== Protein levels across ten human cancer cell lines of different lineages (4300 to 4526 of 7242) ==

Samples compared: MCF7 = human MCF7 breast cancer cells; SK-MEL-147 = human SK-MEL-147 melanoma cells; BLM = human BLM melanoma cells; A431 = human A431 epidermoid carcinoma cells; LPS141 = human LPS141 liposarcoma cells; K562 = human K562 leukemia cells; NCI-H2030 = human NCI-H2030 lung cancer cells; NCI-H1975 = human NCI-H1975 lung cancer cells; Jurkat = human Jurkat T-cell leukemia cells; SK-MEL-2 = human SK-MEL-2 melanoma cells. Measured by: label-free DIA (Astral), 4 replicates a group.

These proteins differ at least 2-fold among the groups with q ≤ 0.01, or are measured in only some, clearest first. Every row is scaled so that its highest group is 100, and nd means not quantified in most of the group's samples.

gene	MCF7	SK-MEL-147	BLM	A431	LPS141	K562	NCI-H2030	NCI-H1975	Jurkat	SK-MEL-2
TIMP1	56	33	41	100	52	48	79	59	nd	42
POLR3B	39	51	43	44	40	100	50	50	51	57
PARP12	33	33	49	98	52	58	44	58	100	55
PRRC1	100	65	74	47	80	50	72	53	44	83
DAP3	67	75	91	78	48	100	62	79	58	76
CRACR2A	32	38	77	54	92	42	nd	nd	100	30
TRMT11	34	51	44	100	66	65	35	44	35	43
TAF5L	70	63	51	64	66	84	25	74	100	77
NELFB	100	76	74	46	60	90	68	91	87	79
TBCE	73	69	64	68	54	80	57	48	79	100
MEMO1	45	62	100	74	26	58	36	61	29	75
TTC39C	36	38	42	87	30	nd	nd	100	43	43
WDR6	36	89	93	62	62	53	50	95	61	100
CDKN3	nd	22	56	17	34	nd	100	nd	14	nd
TSC2	74	78	70	54	85	43	49	69	100	83
C7orf25	38	74	100	35	73	36	76	87	41	69
UQCRQ	100	55	83	59	49	87	78	47	36	60
DENND4A	41	70	43	40	40	100	39	31	50	37
ARMCX2	84	59	25	nd	100	nd	nd	28	nd	52
ZNFX1	88	95	100	69	67	39	84	93	57	96
ZNF579	88	75	100	42	74	31	68	57	35	45
TMEM126A	49	83	93	39	43	69	48	100	68	56
YWHAE	86	59	80	46	56	48	71	100	58	49
NSA2	65	100	97	56	70	47	58	48	73	100
CALM1/CALM2/CALM3	80	81	71	54	53	43	100	47	31	44
MMADHC	52	100	88	44	43	51	45	34	41	85
ANKRD54	40	67	97	45	53	18	92	100	74	73
SCRN3	48	100	51	50	54	88	35	48	62	97
ARSL	nd	45	nd	nd	25	nd	nd	nd	nd	100
SRM	55	46	97	49	53	83	44	82	83	100
MIEN1	65	58	43	67	45	54	100	33	70	43
SLCO4A1	65	38	100	91	99	nd	71	91	25	34
GSTM2	nd	37	nd	nd	24	41	nd	92	nd	100
DVL3	60	24	42	100	67	39	42	63	26	39
C8orf33	44	60	100	69	76	69	62	33	75	46
YWHAQ	95	97	69	100	85	42	80	97	53	73
SIRPA	nd	nd	nd	13	37	nd	17	44	nd	100
RLIM	43	86	92	49	78	25	100	63	50	54
ZNF629	100	41	86	46	59	96	55	26	nd	nd
DGLUCY	nd	100	65	56	39	nd	nd	24	40	80
TEDC1	94	63	59	46	46	29	100	47	96	92
SYNJ2	77	66	76	57	100	87	57	54	35	59
LDB1	17	21	17	nd	19	100	14	21	88	nd
SOX13	38	62	35	40	65	nd	56	19	nd	100
GDPD1	21	nd	nd	24	31	100	36	nd	26	20
NDUFS7	38	38	56	59	45	100	71	62	49	64
ALKBH8	nd	63	43	26	60	43	29	100	51	35
BAZ2A	69	73	44	94	72	100	70	55	63	87
GTF3A	42	55	18	26	23	47	44	21	100	nd
MLH1	52	57	84	61	59	49	100	68	80	51
SCYL3	82	46	35	51	91	26	42	39	72	100
TSPAN15	100	nd	nd	25	nd	nd	nd	43	16	nd
TMT1B	100	72	nd	nd	28	nd	nd	26	nd	55
KDM3A	42	70	69	48	38	47	71	81	83	100
STK17A	31	45	41	22	36	nd	93	100	73	55
TNIP1	38	56	53	61	100	28	42	44	46	54
TYK2	50	41	25	48	59	56	47	100	41	54
GNB1	92	66	89	80	100	36	45	70	61	73
ASCC3	85	49	82	84	84	68	75	97	100	64
POP4	90	50	100	62	45	72	74	79	75	79
RRAGC/RRAGD	61	57	75	44	57	31	38	49	100	65
UBQLN4	53	57	72	37	24	73	100	56	22	36
TRUB1	98	89	69	96	83	33	99	91	100	74
TMX1	100	59	63	53	70	41	86	58	70	76
PIBF1	22	52	51	73	62	77	51	31	100	63
FAM136A	69	42	42	47	26	70	100	38	54	37
MYORG	100	nd	19	62	nd	nd	83	44	35	95
COMMD5	100	68	61	67	73	50	65	46	30	74
TBCD	66	47	57	96	77	56	48	57	96	100
F8A1	100	42	28	53	32	nd	65	74	52	60
DNAJC15	82	73	62	nd	100	nd	51	nd	27	63
CUEDC2	52	31	88	100	84	47	63	62	98	45
ST3GAL2	nd	17	nd	nd	nd	100	21	31	nd	13
ARMCX1	61	72	18	nd	100	nd	nd	15	nd	60
ERP44	93	62	86	48	79	90	49	84	40	100
PIK3R4	41	85	100	82	64	58	63	84	83	99
CEBPB	63	38	72	64	56	48	100	31	31	31
CWC22	50	100	85	51	69	80	75	49	79	66
TAF15	40	48	50	73	59	100	88	48	56	58
TRERF1	nd	nd	26	100	15	nd	25	44	14	nd
EPS15	60	55	56	58	45	100	33	36	42	54
ANKRD39	100	86	59	27	27	19	72	42	63	47
MANF	34	100	35	34	65	25	58	45	66	36
TMUB2	89	36	57	100	69	42	52	67	45	81
CHRAC1	49	32	29	100	45	84	69	60	54	40
NCBP3	100	59	91	44	79	64	86	77	80	45
BROX	83	48	50	68	65	100	56	82	41	71
CCDC18	nd	38	63	100	46	36	68	40	100	34
RAB6A	100	58	64	50	58	76	40	76	63	41
CTDSP2	nd	nd	nd	11	100	15	nd	nd	nd	nd
USF3	81	73	79	50	94	21	65	51	100	nd
BAG1	100	40	71	33	nd	50	43	57	78	45
HMGN4	26	47	41	23	24	63	100	56	48	32
SFR1	29	nd	89	33	52	46	99	59	100	34
CLN5	62	75	38	50	100	nd	30	36	85	76
UEVLD	50	54	100	79	39	24	48	67	nd	53
KCTD10	49	100	100	67	66	29	56	77	51	58
DTX2	100	55	71	91	46	74	26	96	72	73
MBNL1	51	36	28	100	44	71	57	72	46	49
CPTP	76	53	98	100	89	54	55	64	18	74
NSUN7	100	29	67	nd	54	3	18	57	82	43
LONP2	38	39	44	100	32	43	50	44	75	48
YWHAZ	100	52	35	48	65	27	47	37	37	44
SPP1	nd	nd	nd	nd	nd	nd	100	nd	nd	16
TOR1B	75	90	61	38	54	74	34	100	59	53
SUMF1	nd	70	63	79	88	13	43	100	18	86
CD46	39	53	50	100	28	29	44	58	nd	39
IKBKB	40	65	54	33	56	69	55	48	100	93
CHKB	65	89	19	59	39	41	36	58	100	54
PRPF39	100	42	77	59	68	68	56	55	90	62
ZC3H18	66	44	73	63	57	100	77	72	70	73
RNF13	56	43	35	100	66	nd	nd	26	40	82
TRIM21	23	66	99	92	100	51	59	79	92	91
ESPL1	52	59	67	67	70	31	66	39	67	100
ZNF384	39	71	45	52	100	49	44	31	62	63
APBB2	100	50	44	44	36	13	34	65	20	56
NANP	53	100	89	43	53	41	46	63	95	48
LUC7L3	76	74	55	65	74	100	44	53	82	76
SOCS2	13	nd	nd	nd	nd	100	34	nd	nd	nd
APRT	100	41	80	43	23	78	49	69	81	74
TPRKB	55	71	79	30	54	71	100	82	60	69
USP34	72	79	66	59	48	77	100	58	75	89
KDM5C	50	63	45	57	64	67	36	100	33	68
PRIM1	44	79	67	86	59	77	70	64	68	100
TLCD3A	43	59	54	43	45	nd	27	100	41	52
GEMIN4	61	75	100	85	64	43	62	77	79	82
ZDHHC5	42	68	85	100	85	72	62	85	42	42
CERS6	73	38	nd	83	91	22	86	55	100	nd
COLGALT2	nd	15	32	61	39	98	66	100	23	29
CRTC1	91	66	47	63	69	28	80	100	62	86
DFFA	56	56	72	51	48	74	88	100	74	56
CYTH3	nd	30	30	54	53	nd	nd	18	nd	100
PARP10	nd	23	nd	100	75	nd	nd	28	84	44
ANKRD12	26	100	nd	45	79	nd	28	nd	11	nd
NUFIP1	44	100	60	56	51	34	51	34	84	43
NKIRAS1	27	78	56	27	55	nd	27	23	nd	100
PI4K2B	87	55	36	74	42	40	46	74	72	100
SIRT6	45	79	34	51	74	77	68	49	95	100
TUBB2B	60	100	73	38	51	31	40	82	31	27
IFT57	25	28	59	100	25	25	31	40	33	15
RFX5	78	79	72	45	43	55	100	65	89	60
FBN1	nd	18	40	nd	100	nd	nd	nd	nd	nd
RAB23	55	50	48	75	100	56	62	72	29	70
HAT1	41	53	54	100	72	91	66	38	95	61
RDH11	61	60	81	28	63	26	92	100	47	82
OCIAD1	55	62	68	34	45	88	100	48	62	66
IQGAP2	53	35	44	43	40	81	33	nd	100	nd
PTRH1	66	63	76	53	32	60	47	92	100	71
MAP3K1	42	100	21	36	36	32	25	32	32	46
PLCH1	51	93	76	100	67	28	50	49	36	61
CDCP1	nd	nd	nd	100	nd	30	23	53	nd	nd
IPO11	44	70	75	56	62	100	74	82	70	73
RAB10	100	54	77	67	69	79	91	53	50	57
RGS14	nd	41	nd	nd	nd	27	nd	nd	100	18
SSR4	46	65	87	92	78	81	78	100	52	71
SOS1	100	62	80	50	65	76	78	61	26	62
MBLAC2	23	57	80	37	49	61	73	42	47	100
ANP32E	53	94	77	92	76	85	73	100	90	47
KDM8	56	49	25	32	58	100	41	19	83	45
ELP6	50	66	100	67	77	99	53	66	92	41
RINT1	48	70	66	30	57	62	99	85	86	100
TECPR2	68	53	33	37	43	nd	80	29	39	100
POLD2	45	70	84	89	53	76	66	67	100	53
PCIF1	98	59	79	56	53	53	87	40	100	71
SLC25A32	57	49	60	63	100	39	49	43	57	90
NFYA	50	64	47	36	67	58	40	41	100	32
USP54	34	34	54	35	29	44	29	37	14	100
MYO5B	100	30	24	92	37	nd	nd	20	nd	nd
INTS9	54	84	62	68	66	69	71	45	100	85
DCLK1	100	nd	nd	nd	37	nd	nd	19	nd	nd
DTWD1	100	57	49	18	40	98	32	31	49	30
ZNF24	70	67	45	37	66	86	27	39	59	100
ZNF691	31	50	49	31	43	100	31	22	56	42
TIMM17A	24	91	92	84	95	39	100	65	66	73
SNX21	57	60	63	20	32	nd	100	60	nd	25
ACIN1	90	70	45	54	56	100	73	58	89	66
PHF14	95	67	61	78	83	47	40	74	51	100
ZNF768	66	39	45	30	42	100	50	28	nd	42
LMF1	100	nd	nd	nd	37	nd	17	60	nd	24
CZIB	55	58	51	41	100	72	46	35	67	48
ACTR10	92	100	88	60	75	40	85	96	62	82
PAN2	75	32	nd	52	39	100	68	46	59	39
AAK1	44	77	63	72	100	49	70	69	52	66
BID	77	35	31	100	17	63	34	10	81	22
RNF168	25	57	27	49	64	58	34	45	100	31
PSMD9	100	77	84	64	43	73	53	64	56	66
LRWD1	73	70	57	55	48	100	94	67	66	87
CT55	nd	26	54	nd	nd	100	nd	nd	nd	38
METTL1	50	49	36	31	100	47	53	53	48	32
CHMP1A	100	50	75	86	47	52	73	63	52	59
BOLA2	75	100	37	58	45	54	71	46	80	78
MLLT11	nd	100	34	48	42	58	97	35	70	nd
ATP6V1D	52	83	73	44	93	82	60	68	69	100
PGRMC1	87	25	42	100	66	55	67	62	28	32
MIS18A	23	42	48	56	64	73	32	58	100	12
H4C1	37	38	25	56	27	100	35	38	55	23
PIGX	100	nd	47	43	43	27	39	72	43	59
FLAD1	68	44	71	63	38	100	92	80	58	43
CDC42EP3	nd	34	46	23	100	nd	nd	42	nd	28
TPI1	68	54	68	59	100	48	80	52	52	52
PLCB2	nd	nd	nd	nd	100	nd	nd	nd	12	nd
ALKBH6	19	13	43	25	19	12	100	17	15	22
CDC34	66	100	64	42	45	66	80	76	73	79
SPRYD7	100	76	82	51	69	39	77	21	20	73
HMOX2	100	44	65	91	50	90	64	87	100	70
PPP5C	58	91	100	47	73	64	78	45	79	74
BTD	82	21	90	nd	29	nd	56	64	nd	100
NUP37	44	59	100	90	70	69	54	49	64	58
VPS26C	52	69	50	69	59	65	100	34	54	98
BZW2	75	78	84	87	50	82	83	100	87	98
CD58	54	46	64	92	94	72	36	74	37	100
METTL3	54	94	53	61	57	89	81	42	68	100
CCM2	50	22	36	37	26	41	42	55	100	33
CYB5R4	65	98	81	70	100	70	33	69	47	76
PPP1R37	100	54	56	63	51	17	24	45	nd	56
MT-ND5	100	50	73	64	36	31	80	77	39	82
MCTS1/MCTS2	100	46	57	83	69	86	64	90	73	67
RBMX2	37	34	50	50	49	62	55	70	100	39
TXNDC12	70	87	96	99	93	75	100	54	41	81
SRSF11	33	70	37	45	41	70	32	45	100	36
TTI1	46	95	80	55	58	75	75	50	85	100
CELSR2	100	nd	nd	32	nd	nd	nd	nd	nd	19
MAP2K7	60	70	75	65	44	85	38	70	96	100
SENP3	77	88	100	45	87	94	94	92	64	78
MRPS31	83	74	89	64	44	100	75	49	87	56
PRKACB/PRKACA	76	66	41	44	61	53	100	71	82	51
SAE1	68	84	83	63	87	100	69	47	58	83